Title: Phosphorylation sites in rat kidney after 3 days and 3 weeks of cyclosporine A or saline vehicle

Wistar rats received cyclosporine A or saline vehicle continuously from subcutaneous osmotic minipumps, and whole kidneys were collected after 3 days or 3 weeks. Phosphopeptides were enriched from kidney digests and quantified with isobaric tags. Cyclosporine A inhibits the phosphatase calcineurin, best known for dephosphorylating NFAT transcription factors, and its long-term use damages the kidney, especially the proximal tubules.

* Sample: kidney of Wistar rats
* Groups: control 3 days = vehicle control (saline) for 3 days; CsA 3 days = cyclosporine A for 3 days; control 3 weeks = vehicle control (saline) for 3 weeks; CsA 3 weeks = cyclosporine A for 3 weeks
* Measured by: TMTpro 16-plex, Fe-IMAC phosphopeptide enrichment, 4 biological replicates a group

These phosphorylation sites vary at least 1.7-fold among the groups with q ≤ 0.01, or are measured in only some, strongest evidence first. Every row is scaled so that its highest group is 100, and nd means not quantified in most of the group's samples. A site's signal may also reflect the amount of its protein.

RALY RNA binding protein-like (Ralyl T36) [D3ZW44]: control 3 days = 100, CsA 3 days = 99, control 3 weeks = 4, CsA 3 weeks = 3; MIA SH3 domain ER export factor 2 (Mia2 S545) [A0A0G2KA58]: control 3 days = 10, CsA 3 days = 100, control 3 weeks = 14, CsA 3 weeks = 64; Inositol polyphosphate-5-phosphatase F (Inpp5f S1067) [D3ZKG7]: control 3 days = 13, CsA 3 days = 100, control 3 weeks = 18, CsA 3 weeks = 97; TSC22 domain family protein 4 (Tsc22d4 S165) [Q3B8N7]: control 3 days = 17, CsA 3 days = 100, control 3 weeks = 18, CsA 3 weeks = 94; Chromatin assembly factor 1 subunit B (Chaf1b S417) [Q4V8B4]: control 3 days = 41, CsA 3 days = 100, control 3 weeks = 20, CsA 3 weeks = 28; Phosphatidylinositol 4-kinase alpha (Pi4ka S250) [O08662]: control 3 days = 23, CsA 3 days = 66, control 3 weeks = 29, CsA 3 weeks = 100; E3 ubiquitin-protein ligase UHRF1 (Uhrf1 S648) [Q7TPK1]: control 3 days = 45, CsA 3 days = 100, control 3 weeks = 22, CsA 3 weeks = 31; SH3 domain and tetratricopeptide repeats 1 (Sh3tc1 S259) [D3ZLQ9]: control 3 days = 29, CsA 3 days = 89, control 3 weeks = 41, CsA 3 weeks = 100; MIA SH3 domain ER export factor 2 (Mia2 S514) [A0A0G2KA58]: control 3 days = 27, CsA 3 days = 100, control 3 weeks = 24, CsA 3 weeks = 64; Phosphatidylinositol 4-kinase alpha (Pi4ka S1430) [O08662]: control 3 days = 25, CsA 3 days = 70, control 3 weeks = 35, CsA 3 weeks = 100; Cingulin-like 1 (Cgnl1 S112) [D4A3V5]: control 3 days = 27, CsA 3 days = 100, control 3 weeks = 26, CsA 3 weeks = 78; D site-binding protein (Dbp S82) [P16443]: control 3 days = 100, CsA 3 days = 73, control 3 weeks = 29, CsA 3 weeks = 28; GRAM domain containing 1B (Gramd1b S157) [D3ZYJ5]: control 3 days = 16, CsA 3 days = 100, control 3 weeks = 27, CsA 3 weeks = 60.
Serine/threonine-protein kinase WNK1 (Wnk1 S1007) [Q9JIH7]: control 3 days = 35, CsA 3 days = 100, control 3 weeks = 36, CsA 3 weeks = 84; DNA helicase (Mcm3 T720) [D3ZFP4]: control 3 days = 67, CsA 3 days = 100, control 3 weeks = 39, CsA 3 weeks = 48; Inner centromere protein (Incenp S232) [D3ZXY1]: control 3 days = 49, CsA 3 days = 100, control 3 weeks = 22, CsA 3 weeks = 27; LIM and calponin homology domains 1 (Limch1 S758) [F1M392]: control 3 days = 37, CsA 3 days = 100, control 3 weeks = 49, CsA 3 weeks = 93; Histone H3 (Hist2h3c2 S29) [D3ZJ08]: control 3 days = 56, CsA 3 days = 100, control 3 weeks = 29, CsA 3 weeks = 30; Nuclear factor of activated T-cells 3 (Nfatc3 S241) [A0A0G2JTY4]: control 3 days = 37, CsA 3 days = 100, control 3 weeks = 37, CsA 3 weeks = 99; 2-(3-amino-3-carboxypropyl)histidine synthase subunit 1 (Dph1 S418) [B2RYK2]: control 3 days = 34, CsA 3 days = 100, control 3 weeks = 43, CsA 3 weeks = 80; Calbindin (Calb1 S232) [P07171]: control 3 days = 91, CsA 3 days = 75, control 3 weeks = 100, CsA 3 weeks = 42; GRB2-associated-binding protein 2 (Gab2 T621) [Q9EQH1]: control 3 days = 40, CsA 3 days = 100, control 3 weeks = 40, CsA 3 weeks = 74; Leiomodin-1 (Lmod1 S503) [A0A0G2K0D3]: control 3 days = 40, CsA 3 days = 100, control 3 weeks = 31, CsA 3 weeks = 83; Deoxynucleoside triphosphate triphosphohydrolase SAMHD1 (Samhd1 S277) [D3Z898]: control 3 days = 49, CsA 3 days = 100, control 3 weeks = 39, CsA 3 weeks = 45; Serine/threonine-protein kinase SIK3 (Sik3 S616) [M0RD40]: control 3 days = 47, CsA 3 days = 99, control 3 weeks = 43, CsA 3 weeks = 100; Sodium/calcium exchanger 1 (Slc8a1 S282) [Q01728]: control 3 days = 100, CsA 3 days = 67, control 3 weeks = 93, CsA 3 weeks = 33.
Serine/threonine-protein kinase A-Raf (Araf S186) [P14056]: control 3 days = 36, CsA 3 days = 100, control 3 weeks = 41, CsA 3 weeks = 86; Chromogranin-A (Chga S352) [Q5PPG5]: control 3 days = 77, CsA 3 days = 33, control 3 weeks = 100, CsA 3 weeks = 44; Non-muscle caldesmon (Cald1 S135) [Q62736]: control 3 days = 41, CsA 3 days = 100, control 3 weeks = 41, CsA 3 weeks = 78; Heat shock protein family A (Hsp70) member 12B (Hspa12b T42) [D3ZVM5]: control 3 days = 42, CsA 3 days = 100, control 3 weeks = 36, CsA 3 weeks = 78; Marker of proliferation Ki-67 (Mki67 S2483) [D4A0Y6]: control 3 days = 62, CsA 3 days = 100, control 3 weeks = 45, CsA 3 weeks = 54; Filamin B (Flnb S932) [D4A8D5]: control 3 days = 32, CsA 3 days = 57, control 3 weeks = 44, CsA 3 weeks = 100; Natural killer cell receptor 2B4 (Cd244 S286) [Q9JLM2]: control 3 days = 21, CsA 3 days = 100, control 3 weeks = 32, CsA 3 weeks = 51; Oligophrenin-1 (Ophn1 S652) [P0CAX5]: control 3 days = 45, CsA 3 days = 100, control 3 weeks = 47, CsA 3 weeks = 76; Sulfide:quinone oxidoreductase, mitochondrial (Sqor T342) [B0BMT9]: control 3 days = 23, CsA 3 days = 22, control 3 weeks = 31, CsA 3 weeks = 100; F-BAR domain only protein 2 (Fcho2 S387) [D3ZYR1]: control 3 days = 23, CsA 3 days = 40, control 3 weeks = 100, CsA 3 weeks = 79; Acetyl-coenzyme A transporter 1 (Slc33a1 S484) [Q6AYY8]: control 3 days = 25, CsA 3 days = 100, control 3 weeks = 26, CsA 3 weeks = 71; DNA helicase (Mcm2 S42) [D3ZP96]: control 3 days = 78, CsA 3 days = 100, control 3 weeks = 48, CsA 3 weeks = 54; SH3 and multiple ankyrin repeat domains protein 3 (Shank3 S1074) [Q9JLU4]: control 3 days = 39, CsA 3 days = 100, control 3 weeks = 42, CsA 3 weeks = 95.
ATP binding cassette subfamily F member 2 (Abcf2 S373) [A0A096MIV5]: control 3 days = 31, CsA 3 days = 100, control 3 weeks = 37, CsA 3 weeks = 62; Trafficking protein particle complex subunit 12 (Trappc12 S314) [D3ZE49]: control 3 days = 45, CsA 3 days = 100, control 3 weeks = 31, CsA 3 weeks = 53; Adenylate cyclase type 9 (Adcy9 S688) [M0R5U4]: control 3 days = 41, CsA 3 days = 100, control 3 weeks = 52, CsA 3 weeks = 87; Electrogenic sodium bicarbonate cotransporter 1 (Slc4a4 S1069) [Q9JI66]: control 3 days = 38, CsA 3 days = 68, control 3 weeks = 51, CsA 3 weeks = 100; Protein phosphatase 1 regulatory subunit (Ppp1r12b S733) [D3ZIC4]: control 3 days = 35, CsA 3 days = 100, control 3 weeks = 48, CsA 3 weeks = 88; Mast2 S1244 [D3ZAR2]: control 3 days = 34, CsA 3 days = 95, control 3 weeks = 72, CsA 3 weeks = 100; Inositol-trisphosphate 3-kinase C (Itpkc S211) [Q80ZG2]: control 3 days = 43, CsA 3 days = 100, control 3 weeks = 34, CsA 3 weeks = 91; AHNAK nucleoprotein (Ahnak S4960) [A0A0G2JUA5]: control 3 days = 44, CsA 3 days = 93, control 3 weeks = 47, CsA 3 weeks = 100; Calmodulin regulated spectrin-associated protein family, member 3 (Camsap3 S1094) [A0A0G2K5C0]: control 3 days = 38, CsA 3 days = 85, control 3 weeks = 60, CsA 3 weeks = 100; Myristoylated alanine-rich C-kinase substrate (Marcks S27) [P30009]: control 3 days = 55, CsA 3 days = 100, control 3 weeks = 43, CsA 3 weeks = 46; Family with sequence similarity 171, member A1 (Fam171a1 S429) [D4A7Y4]: control 3 days = 44, CsA 3 days = 86, control 3 weeks = 63, CsA 3 weeks = 100; Rab11 family-interacting protein 5 (Rab11fip5 S152) [A0A0G2K1W1]: control 3 days = 39, CsA 3 days = 36, control 3 weeks = 100, CsA 3 weeks = 63; D site-binding protein (Dbp S86) [P16443]: control 3 days = 100, CsA 3 days = 81, control 3 weeks = 48, CsA 3 weeks = 43.
Atxn2l protein (Atxn2l S681) [B3DMA1]: control 3 days = 50, CsA 3 days = 100, control 3 weeks = 48, CsA 3 weeks = 97; H1.2 linker histone, cluster member (H1f2 T146) [A0A0G2K654]: control 3 days = 79, CsA 3 days = 100, control 3 weeks = 33, CsA 3 weeks = 39; Inactive tyrosine-protein kinase PEAK1 (Peak1 S644) [D4A563]: control 3 days = 37, CsA 3 days = 100, control 3 weeks = 44, CsA 3 weeks = 91; Nuclear receptor corepressor 2 (Ncor2 S1930) [D3ZXN9]: control 3 days = 60, CsA 3 days = 100, control 3 weeks = 42, CsA 3 weeks = 53; DNA helicase (Mcm2 S28) [D3ZP96]: control 3 days = 78, CsA 3 days = 100, control 3 weeks = 55, CsA 3 weeks = 59; FYVE, RhoGEF and PH domain containing 5 (Fgd5 S649) [F1LTE6]: control 3 days = 49, CsA 3 days = 100, control 3 weeks = 44, CsA 3 weeks = 95; Histone H1.4 (H1-4 T146) [P15865]: control 3 days = 72, CsA 3 days = 100, control 3 weeks = 42, CsA 3 weeks = 38; Ubiquitin carboxyl-terminal hydrolase (Usp19 S283) [Q6J1Y9]: control 3 days = 57, CsA 3 days = 100, control 3 weeks = 63, CsA 3 weeks = 91; GRB2-associated-binding protein 2 (Gab2 S623) [Q9EQH1]: control 3 days = 100, CsA 3 days = 56, control 3 weeks = 97, CsA 3 weeks = 57; AP2-associated protein kinase 1 (Aak1 S638) [P0C1X8]: control 3 days = 41, CsA 3 days = 74, control 3 weeks = 63, CsA 3 weeks = 100; Erythrocyte membrane protein band 4.1-like 3 (Epb41l3 S582) [A3E0T0]: control 3 days = 31, CsA 3 days = 60, control 3 weeks = 72, CsA 3 weeks = 100; Nuclear receptor subfamily 1 group D member 2 (Nr1d2 S240) [Q63504]: control 3 days = 100, CsA 3 days = 87, control 3 weeks = 48, CsA 3 weeks = 49; Transforming, acidic coiled-coil containing protein 2 (Tacc2 S1770) [A0A0G2K598]: control 3 days = 47, CsA 3 days = 100, control 3 weeks = 47, CsA 3 weeks = 97.
DNA topoisomerase 2-alpha (Top2a S1381) [A0A0G2JUF8]: control 3 days = 73, CsA 3 days = 100, control 3 weeks = 51, CsA 3 weeks = 59; CAP-Gly domain-containing linker protein 2 (Clip2 S18) [O55156]: control 3 days = 74, CsA 3 days = 100, control 3 weeks = 41, CsA 3 weeks = 46; Serine/threonine-protein kinase (Ulk1 S614) [D3ZMG0]: control 3 days = 48, CsA 3 days = 100, control 3 weeks = 47, CsA 3 weeks = 89; Nucleoprotein TPR (Tpr S2152) [F1MA98]: control 3 days = 48, CsA 3 days = 96, control 3 weeks = 52, CsA 3 weeks = 100; D site-binding protein (Dbp S151) [P16443]: control 3 days = 100, CsA 3 days = 95, control 3 weeks = 57, CsA 3 weeks = 53; M0R970 S71: control 3 days = 56, CsA 3 days = 82, control 3 weeks = 56, CsA 3 weeks = 100; Marker of proliferation Ki-67 (Mki67 S336) [D4A0Y6]: control 3 days = 71, CsA 3 days = 100, control 3 weeks = 54, CsA 3 weeks = 59; Sorting nexin-2 (Snx2 S119) [B2RYP4]: control 3 days = 53, CsA 3 days = 72, control 3 weeks = 66, CsA 3 weeks = 100; Sodium-dependent phosphate transport protein 2A (Slc34a1 S14) [Q06496]: control 3 days = 48, CsA 3 days = 62, control 3 weeks = 89, CsA 3 weeks = 100; Rho GTPase activating protein 10 (Arhgap10 S710) [D4AB50]: control 3 days = 50, CsA 3 days = 100, control 3 weeks = 64, CsA 3 weeks = 99; [histone H3]-lysine(27) N-trimethyltransferase (Ezh2 S412) [B5DFE2]: control 3 days = 81, CsA 3 days = 100, control 3 weeks = 54, CsA 3 weeks = 50; Myristoylated alanine-rich C-kinase substrate (Marcks S160) [P30009]: control 3 days = 38, CsA 3 days = 65, control 3 weeks = 77, CsA 3 weeks = 100; TSC22 domain family protein 4 (Tsc22d4 S258) [Q3B8N7]: control 3 days = 50, CsA 3 days = 82, control 3 weeks = 62, CsA 3 weeks = 100.
Septin-9 (Septin9 T125) [Q9QZR6]: control 3 days = 39, CsA 3 days = 66, control 3 weeks = 61, CsA 3 weeks = 100; CREB-regulated transcription coactivator 2 (Crtc2 S433) [Q3LRZ1]: control 3 days = 55, CsA 3 days = 100, control 3 weeks = 53, CsA 3 weeks = 100; Cytokine-like nuclear factor N-PAC (Glyr1 S166) [Q5RKH0]: control 3 days = 98, CsA 3 days = 100, control 3 weeks = 46, CsA 3 weeks = 40; Rap1 GTPase-activating protein (Rap1gap S721) [F1LV89]: control 3 days = 50, CsA 3 days = 100, control 3 weeks = 38, CsA 3 weeks = 64; Anillin (Anlnl1 S317) [M0R9N8]: control 3 days = 77, CsA 3 days = 100, control 3 weeks = 49, CsA 3 weeks = 60; Histone H2A (H2afx S122) [D3ZXP3]: control 3 days = 89, CsA 3 days = 100, control 3 weeks = 56, CsA 3 weeks = 58; Nuclear factor of activated T-cells 3 (Nfatc3 S166) [A0A0G2JTY4]: control 3 days = 49, CsA 3 days = 100, control 3 weeks = 45, CsA 3 weeks = 70; Centrosomal protein 170B (Cep170b T529) [D4A1G8]: control 3 days = 51, CsA 3 days = 100, control 3 weeks = 72, CsA 3 weeks = 98; Flna S959 [C0JPT7]: control 3 days = 51, CsA 3 days = 62, control 3 weeks = 64, CsA 3 weeks = 100; Nuclear factor of activated T-cells, cytoplasmic 4 (Nfatc4 S272) [D3Z9H7]: control 3 days = 89, CsA 3 days = 50, control 3 weeks = 100, CsA 3 weeks = 68; DNA (cytosine-5)-methyltransferase 3A (Dnmt3a S102) [Q1LZ53]: control 3 days = 98, CsA 3 days = 100, control 3 weeks = 52, CsA 3 weeks = 60; Proline-rich basic protein 1 (Prob1 S911) [F1M6Z4]: control 3 days = 47, CsA 3 days = 100, control 3 weeks = 69, CsA 3 weeks = 86; Neurobeachin-like 1 (Nbeal1 S1403) [F1M6V0]: control 3 days = 59, CsA 3 days = 51, control 3 weeks = 100, CsA 3 weeks = 81.
MIA SH3 domain ER export factor 2 (Mia2 S533) [A0A0G2KA58]: control 3 days = 67, CsA 3 days = 42, control 3 weeks = 100, CsA 3 weeks = 58; Endophilin-A2 (Sh3gl1 S288) [O35964]: control 3 days = 44, CsA 3 days = 48, control 3 weeks = 80, CsA 3 weeks = 100; Liprin-alpha-4 (Ppfia1 S765) [A0A0G2K3L9]: control 3 days = 100, CsA 3 days = 66, control 3 weeks = 92, CsA 3 weeks = 58; Regulator of G-protein signaling 3 (Rgs3 S777) [P49797]: control 3 days = 61, CsA 3 days = 100, control 3 weeks = 56, CsA 3 weeks = 90; Caspase (Casp9 T160) [Q9JHK1]: control 3 days = 44, CsA 3 days = 73, control 3 weeks = 68, CsA 3 weeks = 100; Brain-enriched guanylate kinase-associated protein (Begain S484) [O88881]: control 3 days = 54, CsA 3 days = 45, control 3 weeks = 72, CsA 3 weeks = 100; non-specific serine/threonine protein kinase (Mast4 S1183) [M0R3L1]: control 3 days = 47, CsA 3 days = 78, control 3 weeks = 66, CsA 3 weeks = 100; Tight junction associated protein 1 (Tjap1 S497) [D3ZU31]: control 3 days = 62, CsA 3 days = 100, control 3 weeks = 55, CsA 3 weeks = 76; Zinc finger CCCH type containing 12C (Zc3h12c S124) [D3ZSI6]: control 3 days = 40, CsA 3 days = 69, control 3 weeks = 62, CsA 3 weeks = 100; Kinesin-like protein (Kif20a S531) [B1WC01]: control 3 days = 61, CsA 3 days = 100, control 3 weeks = 48, CsA 3 weeks = 72; Interferon regulatory factor 2 binding protein 1 (Irf2bp1 S453) [D4AAZ8]: control 3 days = 57, CsA 3 days = 100, control 3 weeks = 52, CsA 3 weeks = 84; Human immunodeficiency virus type I enhancer-binding protein 2 homolog (Hivep2 S2038) [Q00900]: control 3 days = 66, CsA 3 days = 100, control 3 weeks = 54, CsA 3 weeks = 91; Nuclear receptor corepressor 2 (Ncor2 S1024) [D3ZXN9]: control 3 days = 57, CsA 3 days = 100, control 3 weeks = 56, CsA 3 weeks = 82.
Ladinin 1 (Lad1 T19) [G3V779]: control 3 days = 54, CsA 3 days = 46, control 3 weeks = 100, CsA 3 weeks = 64; SH3 and multiple ankyrin repeat domains protein 3 (Shank3 S1167) [Q9JLU4]: control 3 days = 45, CsA 3 days = 69, control 3 weeks = 55, CsA 3 weeks = 100; 17S U2 SnRNP complex component HTATSF1 (Htatsf1 S491) [D4A997]: control 3 days = 68, CsA 3 days = 100, control 3 weeks = 45, CsA 3 weeks = 51; Ladinin 1 (Lad1 S514) [G3V779]: control 3 days = 52, CsA 3 days = 46, control 3 weeks = 100, CsA 3 weeks = 69; Etoposide-induced protein 2.4 homolog (Ei24 S47) [Q4KM77]: control 3 days = 48, CsA 3 days = 49, control 3 weeks = 100, CsA 3 weeks = 95; Protein SREK1IP1 (LOC100362980 S94) [M0R3Z4]: control 3 days = 78, CsA 3 days = 100, control 3 weeks = 47, CsA 3 weeks = 53; A-kinase anchor protein 11 (Akap11 S835) [Q62924]: control 3 days = 51, CsA 3 days = 100, control 3 weeks = 66, CsA 3 weeks = 92; Twinfilin-1 (Twf1 S322) [Q5RJR2]: control 3 days = 53, CsA 3 days = 55, control 3 weeks = 63, CsA 3 weeks = 100; Kalirin (Kalrn S2252) [F1LZV1]: control 3 days = 51, CsA 3 days = 94, control 3 weeks = 71, CsA 3 weeks = 100; Erythrocyte membrane protein band 4.1-like 3 (Epb41l3 S481) [A3E0T0]: control 3 days = 65, CsA 3 days = 54, control 3 weeks = 98, CsA 3 weeks = 100; Ladinin 1 (Lad1 S367) [G3V779]: control 3 days = 68, CsA 3 days = 54, control 3 weeks = 100, CsA 3 weeks = 87; Calcineurin-binding protein cabin-1 (Cabin1 T1927) [O88480]: control 3 days = 63, CsA 3 days = 100, control 3 weeks = 56, CsA 3 weeks = 96; Exocyst complex component 4 (Exoc4 S226) [Q62824]: control 3 days = 57, CsA 3 days = 100, control 3 weeks = 69, CsA 3 weeks = 94.
DNA helicase (Mcm2 S22) [D3ZP96]: control 3 days = 91, CsA 3 days = 100, control 3 weeks = 56, CsA 3 weeks = 59; Protein PALS1 (Pals1 S25) [B4F7E7]: control 3 days = 50, CsA 3 days = 48, control 3 weeks = 100, CsA 3 weeks = 76; Thymidine kinase (Tk1 S13) [P27158]: control 3 days = 60, CsA 3 days = 100, control 3 weeks = 48, CsA 3 weeks = 61; Transcription factor AP-2 beta (Tfap2b S442) [A0A0G2KAT2]: control 3 days = 97, CsA 3 days = 100, control 3 weeks = 44, CsA 3 weeks = 45; Uncharacterized protein C7orf57 homolog (A0JPQ1 S209): control 3 days = 56, CsA 3 days = 82, control 3 weeks = 65, CsA 3 weeks = 100; Thyroid hormone receptor interactor 11 (Trip11 S1837) [D4ABD7]: control 3 days = 75, CsA 3 days = 44, control 3 weeks = 100, CsA 3 weeks = 89; 3',5'-cyclic-AMP phosphodiesterase 4D (Pde4d/Pde4a S185) [P14270]: control 3 days = 67, CsA 3 days = 100, control 3 weeks = 46, CsA 3 weeks = 66; Brain-enriched guanylate kinase-associated protein (Begain S265) [O88881]: control 3 days = 55, CsA 3 days = 50, control 3 weeks = 88, CsA 3 weeks = 100; Shroom family member 4 (Shroom4 S665) [F1LVL5]: control 3 days = 57, CsA 3 days = 81, control 3 weeks = 72, CsA 3 weeks = 100; Unconventional myosin-IXb (myo9b S1138) [Q4W1H3]: control 3 days = 62, CsA 3 days = 100, control 3 weeks = 56, CsA 3 weeks = 51; Cyclin-dependent kinase 1 (Cdk1 Y15) [P39951]: control 3 days = 75, CsA 3 days = 100, control 3 weeks = 53, CsA 3 weeks = 58; Solute carrier family 12 member 3 (Slc12a3 S89) [P55018]: control 3 days = 100, CsA 3 days = 59, control 3 weeks = 65, CsA 3 weeks = 51; Thyrotroph embryonic factor (Tef S138) [A0A0G2K2I8]: control 3 days = 100, CsA 3 days = 96, control 3 weeks = 62, CsA 3 weeks = 56.
Protein phosphatase 1 regulatory subunit 37 (Ppp1r37 S581) [B2RYF1]: control 3 days = 57, CsA 3 days = 87, control 3 weeks = 67, CsA 3 weeks = 100; Afadin (Afdn T214) [O35889]: control 3 days = 55, CsA 3 days = 53, control 3 weeks = 100, CsA 3 weeks = 88; Centrosomal protein 250 (Cep250 S1995) [F1M7J7]: control 3 days = 87, CsA 3 days = 100, control 3 weeks = 52, CsA 3 weeks = 61; Serine/threonine-protein kinase WNK1 (Wnk1 S1884) [Q9JIH7]: control 3 days = 100, CsA 3 days = 89, control 3 weeks = 59, CsA 3 weeks = 51; Protein-lysine 6-oxidase (Lox S66) [P16636]: control 3 days = 100, CsA 3 days = 71, control 3 weeks = 54, CsA 3 weeks = 50; RBPJ-interacting and tubulin-associated protein 1 (Rita1 S142) [Q2KJ10]: control 3 days = 62, CsA 3 days = 100, control 3 weeks = 50, CsA 3 weeks = 67; Family with sequence similarity 126, member B (Hycc2 S441) [Q4V7D4]: control 3 days = 52, CsA 3 days = 74, control 3 weeks = 72, CsA 3 weeks = 100; Ribosome-binding protein 1 (Rrbp1 T425) [F1M853]: control 3 days = 59, CsA 3 days = 100, control 3 weeks = 56, CsA 3 weeks = 49; Serine/threonine-protein kinase MARK1 (Mark1 S382) [O08678]: control 3 days = 67, CsA 3 days = 55, control 3 weeks = 100, CsA 3 weeks = 63; AHNAK nucleoprotein (Ahnak S5097) [A0A0G2JUA5]: control 3 days = 66, CsA 3 days = 100, control 3 weeks = 52, CsA 3 weeks = 95; Guanine nucleotide exchange factor for Rab-3A (Rab3il1 S195) [Q99NH3]: control 3 days = 56, CsA 3 days = 86, control 3 weeks = 63, CsA 3 weeks = 100; Phosphatase and actin regulator 1 (Phactr1 S67) [P62024]: control 3 days = 94, CsA 3 days = 51, control 3 weeks = 100, CsA 3 weeks = 61; Calcium-regulated heat stable protein 1 (Carhsp1 S30) [Q9WU49]: control 3 days = 100, CsA 3 days = 67, control 3 weeks = 95, CsA 3 weeks = 57.
ATP binding cassette subfamily A member 1 (Abca1 S1145) [F1LNL3]: control 3 days = 56, CsA 3 days = 69, control 3 weeks = 95, CsA 3 weeks = 100; Barttin (Bsnd S79) [Q8R2H3]: control 3 days = 82, CsA 3 days = 56, control 3 weeks = 100, CsA 3 weeks = 83; Protein numb homolog (Numb S439) [Q2LC84]: control 3 days = 55, CsA 3 days = 50, control 3 weeks = 53, CsA 3 weeks = 100; Erythrocyte membrane protein band 4.1-like 2 (Epb41l2 S87) [D3ZDT1]: control 3 days = 55, CsA 3 days = 72, control 3 weeks = 87, CsA 3 weeks = 100; Microtubule-associated protein 1B (Map1b S1420) [P15205]: control 3 days = 59, CsA 3 days = 86, control 3 weeks = 54, CsA 3 weeks = 100; Endomucin (Emcn S226) [Q6AY82]: control 3 days = 100, CsA 3 days = 68, control 3 weeks = 100, CsA 3 weeks = 54; DENN domain containing 4B (Dennd4b S736) [F1LTT7]: control 3 days = 69, CsA 3 days = 100, control 3 weeks = 53, CsA 3 weeks = 75; Family with sequence similarity 83, member G (Fam83g S357) [D3ZN30]: control 3 days = 66, CsA 3 days = 56, control 3 weeks = 100, CsA 3 weeks = 97; Erythrocyte membrane protein band 4.1-like 3 (Epb41l3 T513) [A3E0T0]: control 3 days = 61, CsA 3 days = 56, control 3 weeks = 100, CsA 3 weeks = 79; Rap1 GTPase-activating protein (Rap1gap S574) [F1LV89]: control 3 days = 70, CsA 3 days = 96, control 3 weeks = 55, CsA 3 weeks = 100; Histone H1.4 (H1-4 T18) [P15865]: control 3 days = 73, CsA 3 days = 100, control 3 weeks = 51, CsA 3 weeks = 64; Similar to human chromosome 3 open reading frame 80 (C2h3orf80 S233) [F1MA06]: control 3 days = 63, CsA 3 days = 52, control 3 weeks = 100, CsA 3 weeks = 92; Solute carrier family 12, member 6 (Slc12a6 S972) [A0A0G2K6T0]: control 3 days = 57, CsA 3 days = 53, control 3 weeks = 100, CsA 3 weeks = 89.
Tensin-4 (Tns4 S429) [Q4V8I3]: control 3 days = 53, CsA 3 days = 100, control 3 weeks = 61, CsA 3 weeks = 82; BCL2-associated transcription factor 1, isoform CRA_a (Bclaf1 S183) [B1WC16]: control 3 days = 84, CsA 3 days = 100, control 3 weeks = 57, CsA 3 weeks = 51; Rab11 family-interacting protein 5 (Rab11fip5 S1058) [A0A0G2K1W1]: control 3 days = 75, CsA 3 days = 53, control 3 weeks = 100, CsA 3 weeks = 81; 5-azacytidine-induced protein 2 (Azi2 S301) [Q4KMA0]: control 3 days = 57, CsA 3 days = 100, control 3 weeks = 59, CsA 3 weeks = 85; Crystallin beta-gamma domain containing 2 (Crybg2 S44) [A0A0G2JVZ7]: control 3 days = 57, CsA 3 days = 75, control 3 weeks = 100, CsA 3 weeks = 82; Protein phosphatase 1 regulatory inhibitor subunit 16B (Ppp1r16b S477) [D4AA72]: control 3 days = 62, CsA 3 days = 57, control 3 weeks = 94, CsA 3 weeks = 100; Retinoic acid induced 1 (Rai1 S1521) [A0A0G2K4G0]: control 3 days = 79, CsA 3 days = 100, control 3 weeks = 58, CsA 3 weeks = 57; BCL2-associated transcription factor 1, isoform CRA_a (Bclaf1 S280) [B1WC16]: control 3 days = 100, CsA 3 days = 97, control 3 weeks = 63, CsA 3 weeks = 55; Anks4b S145 [M0RBX2]: control 3 days = 57, CsA 3 days = 55, control 3 weeks = 100, CsA 3 weeks = 84; Insulin receptor substrate 1 (Irs1 S761) [P35570]: control 3 days = 100, CsA 3 days = 61, control 3 weeks = 72, CsA 3 weeks = 57; Microtubule-associated protein tau (Mapt T574) [P19332]: control 3 days = 55, CsA 3 days = 59, control 3 weeks = 100, CsA 3 weeks = 89; non-specific serine/threonine protein kinase (Nek5 S245) [D3ZSY9]: control 3 days = 56, CsA 3 days = 66, control 3 weeks = 80, CsA 3 weeks = 100; Reticulon (Rtn4 S169) [Q9JK11]: control 3 days = 100, CsA 3 days = 87, control 3 weeks = 93, CsA 3 weeks = 57.
Tripartite motif-containing protein 2 (Trim2 S440) [D3ZQG6]: control 3 days = 91, CsA 3 days = 100, control 3 weeks = 71, CsA 3 weeks = 57; Solute carrier family 5 member 12 (Slc5a12 T481) [F1LWL8]: control 3 days = 70, CsA 3 days = 57, control 3 weeks = 100, CsA 3 weeks = 72.

Two NFATc3 sites, S241 and S166, are higher in both cyclosporine groups than in their controls, as expected when calcineurin can no longer dephosphorylate NFAT. Several sites on proliferation and DNA-replication proteins (Ki-67, INCENP, MCM3, UHRF1, CHAF1B) peak after 3 days of cyclosporine. Some sites, such as RALYL T36, differ between the 3-day and 3-week animals regardless of treatment, so age and sampling differences between the time points also shape the profile.